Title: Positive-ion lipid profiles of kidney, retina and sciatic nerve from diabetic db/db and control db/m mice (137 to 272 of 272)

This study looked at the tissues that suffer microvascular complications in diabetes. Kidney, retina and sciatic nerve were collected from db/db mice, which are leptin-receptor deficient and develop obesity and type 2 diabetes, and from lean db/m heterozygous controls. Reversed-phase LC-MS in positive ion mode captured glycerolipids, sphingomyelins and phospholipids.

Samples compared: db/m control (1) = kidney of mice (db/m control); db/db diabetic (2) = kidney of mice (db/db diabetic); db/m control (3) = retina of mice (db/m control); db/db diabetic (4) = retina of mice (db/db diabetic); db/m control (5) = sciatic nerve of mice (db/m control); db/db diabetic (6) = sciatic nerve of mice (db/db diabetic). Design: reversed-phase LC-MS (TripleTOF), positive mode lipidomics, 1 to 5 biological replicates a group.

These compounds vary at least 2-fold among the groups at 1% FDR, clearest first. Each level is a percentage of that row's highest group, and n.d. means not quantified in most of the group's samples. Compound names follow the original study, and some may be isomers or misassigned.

- PC 35:2 — db/m control (1) = 8, db/db diabetic (2) = 11, db/m control (3) = 18, db/db diabetic (4) = 16, db/m control (5) = 80, db/db diabetic (6) = 100
- PE 36:3 — db/m control (1) = 14, db/db diabetic (2) = 12, db/m control (3) = 100, db/db diabetic (4) = 74, db/m control (5) = 14, db/db diabetic (6) = 19
- PC 37:0 — db/m control (1) = 10, db/db diabetic (2) = 1, db/m control (3) = 15, db/db diabetic (4) = 9, db/m control (5) = 82, db/db diabetic (6) = 100
- PC 42:6 — db/m control (1) = 7, db/db diabetic (2) = 6, db/m control (3) = 100, db/db diabetic (4) = 59, db/m control (5) = 8, db/db diabetic (6) = 11
- PC 37:1 — db/m control (1) = 8, db/db diabetic (2) = 10, db/m control (3) = 31, db/db diabetic (4) = 23, db/m control (5) = 97, db/db diabetic (6) = 100
- TG 56:8 — db/m control (1) = 31, db/db diabetic (2) = 20, db/m control (3) = 7, db/db diabetic (4) = 7, db/m control (5) = 100, db/db diabetic (6) = 71
- PC 41:6 — db/m control (1) = 7, db/db diabetic (2) = 2, db/m control (3) = 100, db/db diabetic (4) = 35, db/m control (5) = 3, db/db diabetic (6) = 7
- TG 40:0 — db/m control (1) = 5, db/db diabetic (2) = 3, db/m control (3) = 35, db/db diabetic (4) = 23, db/m control (5) = 100, db/db diabetic (6) = 45
- LPC 18:2 — db/m control (1) = 65, db/db diabetic (2) = 100, db/m control (3) = 12, db/db diabetic (4) = 6, db/m control (5) = 55, db/db diabetic (6) = 68
- SM 38:1 — db/m control (1) = 10, db/db diabetic (2) = 13, db/m control (3) = 45, db/db diabetic (4) = 32, db/m control (5) = 98, db/db diabetic (6) = 100
- PC 42:10 — db/m control (1) = 55, db/db diabetic (2) = 58, db/m control (3) = 100, db/db diabetic (4) = 87, db/m control (5) = 10, db/db diabetic (6) = 8
- PC 40:7 — db/m control (1) = 21, db/db diabetic (2) = 18, db/m control (3) = 100, db/db diabetic (4) = 75, db/m control (5) = 12, db/db diabetic (6) = 16
- DG 36:1 — db/m control (1) = 8, db/db diabetic (2) = 13, db/m control (3) = 16, db/db diabetic (4) = 9, db/m control (5) = 84, db/db diabetic (6) = 100
- DG 40:1 — db/m control (1) = 5, db/db diabetic (2) = 9, db/m control (3) = 6, db/db diabetic (4) = 7, db/m control (5) = 68, db/db diabetic (6) = 100
- PS 42:7 — db/m control (1) = 21, db/db diabetic (2) = 3, db/m control (3) = 39, db/db diabetic (4) = 32, db/m control (5) = 58, db/db diabetic (6) = 100
- PC 38:4 — db/m control (1) = 29, db/db diabetic (2) = 40, db/m control (3) = 100, db/db diabetic (4) = 77, db/m control (5) = 11, db/db diabetic (6) = 13
- DG 34:2 — db/m control (1) = 12, db/db diabetic (2) = 23, db/m control (3) = 9, db/db diabetic (4) = 7, db/m control (5) = 100, db/db diabetic (6) = 92
- TG 53:0 — db/m control (1) = 7, db/db diabetic (2) = 4, db/m control (3) = 18, db/db diabetic (4) = 19, db/m control (5) = 70, db/db diabetic (6) = 100
- PC 42:9 — db/m control (1) = 8, db/db diabetic (2) = 4, db/m control (3) = 100, db/db diabetic (4) = 60, db/m control (5) = 2, db/db diabetic (6) = 3
- PC 42:4 — db/m control (1) = 12, db/db diabetic (2) = 7, db/m control (3) = 21, db/db diabetic (4) = 20, db/m control (5) = 69, db/db diabetic (6) = 100
- TG 58:5 — db/m control (1) = 7, db/db diabetic (2) = 8, db/m control (3) = 12, db/db diabetic (4) = 12, db/m control (5) = 85, db/db diabetic (6) = 100
- PC 42:11 — db/m control (1) = 45, db/db diabetic (2) = 24, db/m control (3) = 100, db/db diabetic (4) = 62, db/m control (5) = 7, db/db diabetic (6) = 8
- TG 49:2 — db/m control (1) = 8, db/db diabetic (2) = 5, db/m control (3) = 12, db/db diabetic (4) = 19, db/m control (5) = 97, db/db diabetic (6) = 100
- TG 55:8 — db/m control (1) = 4, db/db diabetic (2) = 3, db/m control (3) = 5, db/db diabetic (4) = 3, db/m control (5) = 100, db/db diabetic (6) = 63
- LPE 22:0 — db/m control (1) = 2, db/db diabetic (2) = 4, db/m control (3) = 5, db/db diabetic (4) = 5, db/m control (5) = 100, db/db diabetic (6) = 80
- TG 42:0 — db/m control (1) = 6, db/db diabetic (2) = 4, db/m control (3) = 35, db/db diabetic (4) = 26, db/m control (5) = 100, db/db diabetic (6) = 82
- PC 44:5 — db/m control (1) = 7, db/db diabetic (2) = 8, db/m control (3) = 29, db/db diabetic (4) = 20, db/m control (5) = 100, db/db diabetic (6) = 99
- LPE 24:1 — db/m control (1) = 5, db/db diabetic (2) = 7, db/m control (3) = 11, db/db diabetic (4) = 5, db/m control (5) = 98, db/db diabetic (6) = 100
- PE 38:4 — db/m control (1) = 68, db/db diabetic (2) = 71, db/m control (3) = 100, db/db diabetic (4) = 84, db/m control (5) = 17, db/db diabetic (6) = 18
- PS 38:4 — db/m control (1) = 12, db/db diabetic (2) = 15, db/m control (3) = 100, db/db diabetic (4) = 81, db/m control (5) = 21, db/db diabetic (6) = 20
- TG 58:1 — db/m control (1) = 4, db/db diabetic (2) = 5, db/m control (3) = 4, db/db diabetic (4) = 9, db/m control (5) = 54, db/db diabetic (6) = 100
- TG 55:5 — db/m control (1) = 5, db/db diabetic (2) = 6, db/m control (3) = 7, db/db diabetic (4) = 11, db/m control (5) = 46, db/db diabetic (6) = 100
- PS 36:4 — db/m control (1) = 62, db/db diabetic (2) = 100, db/m control (3) = 28, db/db diabetic (4) = 24, db/m control (5) = 7, db/db diabetic (6) = 13
- PS 35:1 — db/m control (1) = 8, db/db diabetic (2) = 4, db/m control (3) = 5, db/db diabetic (4) = 6, db/m control (5) = 69, db/db diabetic (6) = 100
- PE P-36:4 — db/m control (1) = 27, db/db diabetic (2) = 50, db/m control (3) = 100, db/db diabetic (4) = 89, db/m control (5) = 15, db/db diabetic (6) = 24
- SM 37:1 — db/m control (1) = 13, db/db diabetic (2) = 8, db/m control (3) = 48, db/db diabetic (4) = 40, db/m control (5) = 100, db/db diabetic (6) = 91
- SM 34:2 — db/m control (1) = 66, db/db diabetic (2) = 100, db/m control (3) = 8, db/db diabetic (4) = 13, db/m control (5) = 17, db/db diabetic (6) = 18
- LPC 22:6 — db/m control (1) = 82, db/db diabetic (2) = 54, db/m control (3) = 100, db/db diabetic (4) = 53, db/m control (5) = 10, db/db diabetic (6) = 10
- TG 54:9 — db/m control (1) = 4, db/db diabetic (2) = 4, db/m control (3) = 8, db/db diabetic (4) = 5, db/m control (5) = 98, db/db diabetic (6) = 100
- PC 38:7 — db/m control (1) = 100, db/db diabetic (2) = 77, db/m control (3) = 36, db/db diabetic (4) = 31, db/m control (5) = 11, db/db diabetic (6) = 13
- LPC 18:1 — db/m control (1) = 14, db/db diabetic (2) = 20, db/m control (3) = 17, db/db diabetic (4) = 11, db/m control (5) = 100, db/db diabetic (6) = 76
- PE P-36:5 — db/m control (1) = 34, db/db diabetic (2) = 22, db/m control (3) = 100, db/db diabetic (4) = 59, db/m control (5) = 15, db/db diabetic (6) = 12
- PE P-38:4 — db/m control (1) = 15, db/db diabetic (2) = 21, db/m control (3) = 100, db/db diabetic (4) = 97, db/m control (5) = 15, db/db diabetic (6) = 16
- DG 32:2 — db/m control (1) = 10, db/db diabetic (2) = 10, db/m control (3) = 4, db/db diabetic (4) = 8, db/m control (5) = 100, db/db diabetic (6) = 30
- DG 22:0 — db/m control (1) = 3, db/db diabetic (2) = 3, db/m control (3) = 100, db/db diabetic (4) = 83, db/m control (5) = 39, db/db diabetic (6) = 33
- PC 40:9 — db/m control (1) = 88, db/db diabetic (2) = 100, db/m control (3) = 26, db/db diabetic (4) = 28, db/m control (5) = 9, db/db diabetic (6) = 7
- DG 38:6 — db/m control (1) = 45, db/db diabetic (2) = 39, db/m control (3) = 100, db/db diabetic (4) = 48, db/m control (5) = 20, db/db diabetic (6) = 9
- SM 35:1 — db/m control (1) = 4, db/db diabetic (2) = 4, db/m control (3) = 100, db/db diabetic (4) = 57, db/m control (5) = 26, db/db diabetic (6) = 27
- PE P-34:1 — db/m control (1) = 13, db/db diabetic (2) = 23, db/m control (3) = 49, db/db diabetic (4) = 48, db/m control (5) = 100, db/db diabetic (6) = 87
- PC 38:6 — db/m control (1) = 7, db/db diabetic (2) = 7, db/m control (3) = 100, db/db diabetic (4) = 72, db/m control (5) = 18, db/db diabetic (6) = 27
- PE P-38:3 — db/m control (1) = 12, db/db diabetic (2) = 19, db/m control (3) = 100, db/db diabetic (4) = 74, db/m control (5) = 35, db/db diabetic (6) = 39
- DG 44:2 — db/m control (1) = 5, db/db diabetic (2) = 23, db/m control (3) = 16, db/db diabetic (4) = 26, db/m control (5) = 96, db/db diabetic (6) = 100
- LPC 20:3 — db/m control (1) = 82, db/db diabetic (2) = 56, db/m control (3) = 100, db/db diabetic (4) = 54, db/m control (5) = 13, db/db diabetic (6) = 13
- PS 34:2 — db/m control (1) = 100, db/db diabetic (2) = 66, db/m control (3) = 14, db/db diabetic (4) = 17, db/m control (5) = 4, db/db diabetic (6) = 6
- DG 40:4 — db/m control (1) = 7, db/db diabetic (2) = 11, db/m control (3) = 22, db/db diabetic (4) = 25, db/m control (5) = 100, db/db diabetic (6) = 66
- PE P-38:6 — db/m control (1) = 20, db/db diabetic (2) = 20, db/m control (3) = 100, db/db diabetic (4) = 73, db/m control (5) = 25, db/db diabetic (6) = 38
- TG 60:12 — db/m control (1) = 75, db/db diabetic (2) = 36, db/m control (3) = 100, db/db diabetic (4) = 78, db/m control (5) = 19, db/db diabetic (6) = 9
- SM 39:0 — db/m control (1) = 12, db/db diabetic (2) = 14, db/m control (3) = 10, db/db diabetic (4) = 5, db/m control (5) = 97, db/db diabetic (6) = 100
- TG 50:0 — db/m control (1) = 20, db/db diabetic (2) = 7, db/m control (3) = 31, db/db diabetic (4) = 23, db/m control (5) = 55, db/db diabetic (6) = 100
- LPC 14:0 — db/m control (1) = 17, db/db diabetic (2) = 11, db/m control (3) = 25, db/db diabetic (4) = 16, db/m control (5) = 100, db/db diabetic (6) = 72
- LPE 16:1 — db/m control (1) = 26, db/db diabetic (2) = 19, db/m control (3) = 6, db/db diabetic (4) = 8, db/m control (5) = 100, db/db diabetic (6) = 71
- PE 42:7 — db/m control (1) = 27, db/db diabetic (2) = 10, db/m control (3) = 100, db/db diabetic (4) = 62, db/m control (5) = 49, db/db diabetic (6) = 62
- PC 36:1 — db/m control (1) = 6, db/db diabetic (2) = 7, db/m control (3) = 100, db/db diabetic (4) = 40, db/m control (5) = 43, db/db diabetic (6) = 89
- TG 49:1 — db/m control (1) = 14, db/db diabetic (2) = 9, db/m control (3) = 18, db/db diabetic (4) = 34, db/m control (5) = 84, db/db diabetic (6) = 100
- LPC 20:5 — db/m control (1) = 100, db/db diabetic (2) = 60, db/m control (3) = 8, db/db diabetic (4) = 6, db/m control (5) = 20, db/db diabetic (6) = 29
- PC 40:4 — db/m control (1) = 23, db/db diabetic (2) = 19, db/m control (3) = 100, db/db diabetic (4) = 65, db/m control (5) = 18, db/db diabetic (6) = 27
- PE 36:5 — db/m control (1) = 100, db/db diabetic (2) = 77, db/m control (3) = 37, db/db diabetic (4) = 21, db/m control (5) = 14, db/db diabetic (6) = 13
- TG 57:7 — db/m control (1) = 22, db/db diabetic (2) = 13, db/m control (3) = 10, db/db diabetic (4) = 8, db/m control (5) = 39, db/db diabetic (6) = 100
- DG 44:12 — db/m control (1) = 13, db/db diabetic (2) = 9, db/m control (3) = 100, db/db diabetic (4) = 47, db/m control (5) = 46, db/db diabetic (6) = 61
- PC 42:7 — db/m control (1) = 11, db/db diabetic (2) = 12, db/m control (3) = 100, db/db diabetic (4) = 79, db/m control (5) = 21, db/db diabetic (6) = 22
- LPE 20:1 — db/m control (1) = 16, db/db diabetic (2) = 16, db/m control (3) = 18, db/db diabetic (4) = 9, db/m control (5) = 100, db/db diabetic (6) = 54
- PC 42:5 — db/m control (1) = 17, db/db diabetic (2) = 17, db/m control (3) = 100, db/db diabetic (4) = 78, db/m control (5) = 20, db/db diabetic (6) = 29
- PE 39:6 — db/m control (1) = 12, db/db diabetic (2) = 18, db/m control (3) = 100, db/db diabetic (4) = 62, db/m control (5) = 21, db/db diabetic (6) = 22
- DG 40:6 — db/m control (1) = 17, db/db diabetic (2) = 11, db/m control (3) = 100, db/db diabetic (4) = 34, db/m control (5) = 13, db/db diabetic (6) = 20
- DG 34:3 — db/m control (1) = 15, db/db diabetic (2) = 15, db/m control (3) = 9, db/db diabetic (4) = 4, db/m control (5) = 100, db/db diabetic (6) = 65
- PC 38:3 — db/m control (1) = 34, db/db diabetic (2) = 41, db/m control (3) = 100, db/db diabetic (4) = 72, db/m control (5) = 23, db/db diabetic (6) = 27
- SM 33:1 — db/m control (1) = 99, db/db diabetic (2) = 100, db/m control (3) = 22, db/db diabetic (4) = 18, db/m control (5) = 23, db/db diabetic (6) = 24
- LPC 18:0 — db/m control (1) = 67, db/db diabetic (2) = 100, db/m control (3) = 26, db/db diabetic (4) = 15, db/m control (5) = 36, db/db diabetic (6) = 50
- PC 36:3 — db/m control (1) = 11, db/db diabetic (2) = 12, db/m control (3) = 100, db/db diabetic (4) = 25, db/m control (5) = 3, db/db diabetic (6) = 10
- TG 60:10 — db/m control (1) = 52, db/db diabetic (2) = 39, db/m control (3) = 100, db/db diabetic (4) = 72, db/m control (5) = 16, db/db diabetic (6) = 11
- PS 38:1 — db/m control (1) = 100, db/db diabetic (2) = 12, db/m control (3) = 11, db/db diabetic (4) = 12, db/m control (5) = 40, db/db diabetic (6) = 50
- PE 36:4 — db/m control (1) = 79, db/db diabetic (2) = 100, db/m control (3) = 61, db/db diabetic (4) = 63, db/m control (5) = 25, db/db diabetic (6) = 26
- PC 36:6 — db/m control (1) = 100, db/db diabetic (2) = 72, db/m control (3) = 69, db/db diabetic (4) = 44, db/m control (5) = 22, db/db diabetic (6) = 17
- LPE 22:6 — db/m control (1) = 57, db/db diabetic (2) = 40, db/m control (3) = 100, db/db diabetic (4) = 56, db/m control (5) = 22, db/db diabetic (6) = 22
- SM 39:2 — db/m control (1) = 15, db/db diabetic (2) = 11, db/m control (3) = 19, db/db diabetic (4) = 6, db/m control (5) = 100, db/db diabetic (6) = 92
- SM 44:0 — db/m control (1) = 26, db/db diabetic (2) = 17, db/m control (3) = 10, db/db diabetic (4) = 11, db/m control (5) = 60, db/db diabetic (6) = 100
- PC 35:0 — db/m control (1) = 14, db/db diabetic (2) = 8, db/m control (3) = 100, db/db diabetic (4) = 58, db/m control (5) = 72, db/db diabetic (6) = 87
- DG 36:0 — db/m control (1) = 14, db/db diabetic (2) = 18, db/m control (3) = 66, db/db diabetic (4) = 100, db/m control (5) = 28, db/db diabetic (6) = 37
- SM 32:0 — db/m control (1) = 24, db/db diabetic (2) = 32, db/m control (3) = 14, db/db diabetic (4) = 16, db/m control (5) = 100, db/db diabetic (6) = 62
- DG 38:2 — db/m control (1) = 25, db/db diabetic (2) = 27, db/m control (3) = 22, db/db diabetic (4) = 22, db/m control (5) = 96, db/db diabetic (6) = 100
- DG 38:5 — db/m control (1) = 20, db/db diabetic (2) = 24, db/m control (3) = 100, db/db diabetic (4) = 41, db/m control (5) = 21, db/db diabetic (6) = 24
- TG 62:13 — db/m control (1) = 100, db/db diabetic (2) = 61, db/m control (3) = 28, db/db diabetic (4) = 31, db/m control (5) = 30, db/db diabetic (6) = 7
- PE 38:7 — db/m control (1) = 100, db/db diabetic (2) = 63, db/m control (3) = 26, db/db diabetic (4) = 25, db/m control (5) = 19, db/db diabetic (6) = 24
- DG 35:2 — db/m control (1) = 11, db/db diabetic (2) = 8, db/m control (3) = 27, db/db diabetic (4) = 22, db/m control (5) = 72, db/db diabetic (6) = 100
- PS 38:6 — db/m control (1) = 87, db/db diabetic (2) = 100, db/m control (3) = 35, db/db diabetic (4) = 34, db/m control (5) = 18, db/db diabetic (6) = 25
- LPE 16:0 — db/m control (1) = 100, db/db diabetic (2) = 88, db/m control (3) = 41, db/db diabetic (4) = 22, db/m control (5) = 96, db/db diabetic (6) = 76
- PS 36:3 — db/m control (1) = 91, db/db diabetic (2) = 100, db/m control (3) = 31, db/db diabetic (4) = 38, db/m control (5) = 21, db/db diabetic (6) = 26
- PE 40:7 — db/m control (1) = 35, db/db diabetic (2) = 35, db/m control (3) = 100, db/db diabetic (4) = 100, db/m control (5) = 32, db/db diabetic (6) = 54
- PC 34:3 — db/m control (1) = 100, db/db diabetic (2) = 73, db/m control (3) = 66, db/db diabetic (4) = 46, db/m control (5) = 21, db/db diabetic (6) = 19
- TG 53:6 — db/m control (1) = 25, db/db diabetic (2) = 21, db/m control (3) = 15, db/db diabetic (4) = 15, db/m control (5) = 96, db/db diabetic (6) = 100
- LPE 20:5 — db/m control (1) = 100, db/db diabetic (2) = 52, db/m control (3) = 21, db/db diabetic (4) = 8, db/m control (5) = 13, db/db diabetic (6) = 12
- LPC 16:0 — db/m control (1) = 83, db/db diabetic (2) = 100, db/m control (3) = 56, db/db diabetic (4) = 25, db/m control (5) = 71, db/db diabetic (6) = 68
- PE 32:0 — db/m control (1) = 35, db/db diabetic (2) = 32, db/m control (3) = 100, db/db diabetic (4) = 58, db/m control (5) = 10, db/db diabetic (6) = 24
- TG 55:7 — db/m control (1) = 8, db/db diabetic (2) = 10, db/m control (3) = 24, db/db diabetic (4) = 100, db/m control (5) = 56, db/db diabetic (6) = 77
- PC 38:8 — db/m control (1) = 100, db/db diabetic (2) = 46, db/m control (3) = 26, db/db diabetic (4) = 19, db/m control (5) = 13, db/db diabetic (6) = 13
- LPE 20:4 — db/m control (1) = 100, db/db diabetic (2) = 84, db/m control (3) = 28, db/db diabetic (4) = 24, db/m control (5) = 26, db/db diabetic (6) = 22
- PC 34:2 — db/m control (1) = 11, db/db diabetic (2) = 32, db/m control (3) = 100, db/db diabetic (4) = 33, db/m control (5) = 33, db/db diabetic (6) = 29
- PC 38:5 — db/m control (1) = 48, db/db diabetic (2) = 53, db/m control (3) = 100, db/db diabetic (4) = 83, db/m control (5) = 38, db/db diabetic (6) = 43
- PE 37:4 — db/m control (1) = 73, db/db diabetic (2) = 100, db/m control (3) = 56, db/db diabetic (4) = 40, db/m control (5) = 24, db/db diabetic (6) = 12
- PC 17:0 — db/m control (1) = 12, db/db diabetic (2) = 13, db/m control (3) = 100, db/db diabetic (4) = 56, db/m control (5) = 61, db/db diabetic (6) = 53
- DG 34:0 — db/m control (1) = 28, db/db diabetic (2) = 48, db/m control (3) = 100, db/db diabetic (4) = 77, db/m control (5) = 26, db/db diabetic (6) = 38
- PS 38:5 — db/m control (1) = 58, db/db diabetic (2) = 43, db/m control (3) = 100, db/db diabetic (4) = 70, db/m control (5) = 31, db/db diabetic (6) = 46
- TG 55:6 — db/m control (1) = 23, db/db diabetic (2) = 17, db/m control (3) = 32, db/db diabetic (4) = 26, db/m control (5) = 100, db/db diabetic (6) = 52
- TG 62:14 — db/m control (1) = 100, db/db diabetic (2) = 43, db/m control (3) = 10, db/db diabetic (4) = 10, db/m control (5) = 25, db/db diabetic (6) = 21
- LPC P-20:0 — db/m control (1) = 100, db/db diabetic (2) = 43, db/m control (3) = 18, db/db diabetic (4) = 16, db/m control (5) = 72, db/db diabetic (6) = 52
- DG 32:0 — db/m control (1) = 32, db/db diabetic (2) = 34, db/m control (3) = 100, db/db diabetic (4) = 80, db/m control (5) = 26, db/db diabetic (6) = 35
- LPE 18:0 — db/m control (1) = 100, db/db diabetic (2) = 58, db/m control (3) = 46, db/db diabetic (4) = 25, db/m control (5) = 33, db/db diabetic (6) = 30
- TG 49:0 — db/m control (1) = 24, db/db diabetic (2) = 20, db/m control (3) = 100, db/db diabetic (4) = 90, db/m control (5) = 74, db/db diabetic (6) = 70
- SM 35:2 — db/m control (1) = 49, db/db diabetic (2) = 100, db/m control (3) = 30, db/db diabetic (4) = 15, db/m control (5) = 38, db/db diabetic (6) = 50
- SM 33:2 — db/m control (1) = 56, db/db diabetic (2) = 100, db/m control (3) = 22, db/db diabetic (4) = 19, db/m control (5) = 16, db/db diabetic (6) = 23
- PC 37:6 — db/m control (1) = 100, db/db diabetic (2) = 71, db/m control (3) = 60, db/db diabetic (4) = 46, db/m control (5) = 30, db/db diabetic (6) = 36
- LPC 20:4 — db/m control (1) = 100, db/db diabetic (2) = 98, db/m control (3) = 39, db/db diabetic (4) = 25, db/m control (5) = 33, db/db diabetic (6) = 50
- DG 40:8 — db/m control (1) = 54, db/db diabetic (2) = 100, db/m control (3) = 12, db/db diabetic (4) = 12, db/m control (5) = 25, db/db diabetic (6) = 14
- MG 18:0 — db/m control (1) = 26, db/db diabetic (2) = 16, db/m control (3) = 82, db/db diabetic (4) = 100, db/m control (5) = 29, db/db diabetic (6) = 41
- SM 34:1 — db/m control (1) = 45, db/db diabetic (2) = 53, db/m control (3) = 100, db/db diabetic (4) = 95, db/m control (5) = 52, db/db diabetic (6) = 60
- LPC 20:1 — db/m control (1) = 100, db/db diabetic (2) = 62, db/m control (3) = 43, db/db diabetic (4) = 26, db/m control (5) = 99, db/db diabetic (6) = 75
- DG 40:7 — db/m control (1) = 75, db/db diabetic (2) = 100, db/m control (3) = 63, db/db diabetic (4) = 49, db/m control (5) = 29, db/db diabetic (6) = 26
- CE 18:0 — db/m control (1) = 35, db/db diabetic (2) = 16, db/m control (3) = 100, db/db diabetic (4) = 54, db/m control (5) = 18, db/db diabetic (6) = 37
- PE 34:4 — db/m control (1) = 23, db/db diabetic (2) = 29, db/m control (3) = 95, db/db diabetic (4) = 100, db/m control (5) = 94, db/db diabetic (6) = 91
- PC 19:0 — db/m control (1) = 73, db/db diabetic (2) = 58, db/m control (3) = 100, db/db diabetic (4) = 47, db/m control (5) = 21, db/db diabetic (6) = 32
- TG 60:11 — db/m control (1) = 100, db/db diabetic (2) = 56, db/m control (3) = 68, db/db diabetic (4) = 51, db/m control (5) = 25, db/db diabetic (6) = 25
- DG 42:10 — db/m control (1) = 21, db/db diabetic (2) = 48, db/m control (3) = 82, db/db diabetic (4) = 100, db/m control (5) = 35, db/db diabetic (6) = 42
- SM 34:0 — db/m control (1) = 32, db/db diabetic (2) = 42, db/m control (3) = 100, db/db diabetic (4) = 74, db/m control (5) = 58, db/db diabetic (6) = 86
- DG 37:1 — db/m control (1) = 28, db/db diabetic (2) = 31, db/m control (3) = 33, db/db diabetic (4) = 44, db/m control (5) = 100, db/db diabetic (6) = 50
- LPC 19:0 — db/m control (1) = 79, db/db diabetic (2) = 39, db/m control (3) = 100, db/db diabetic (4) = 70, db/m control (5) = 56, db/db diabetic (6) = 58
- LPC 22:5 — db/m control (1) = 97, db/db diabetic (2) = 100, db/m control (3) = 96, db/db diabetic (4) = 53, db/m control (5) = 35, db/db diabetic (6) = 48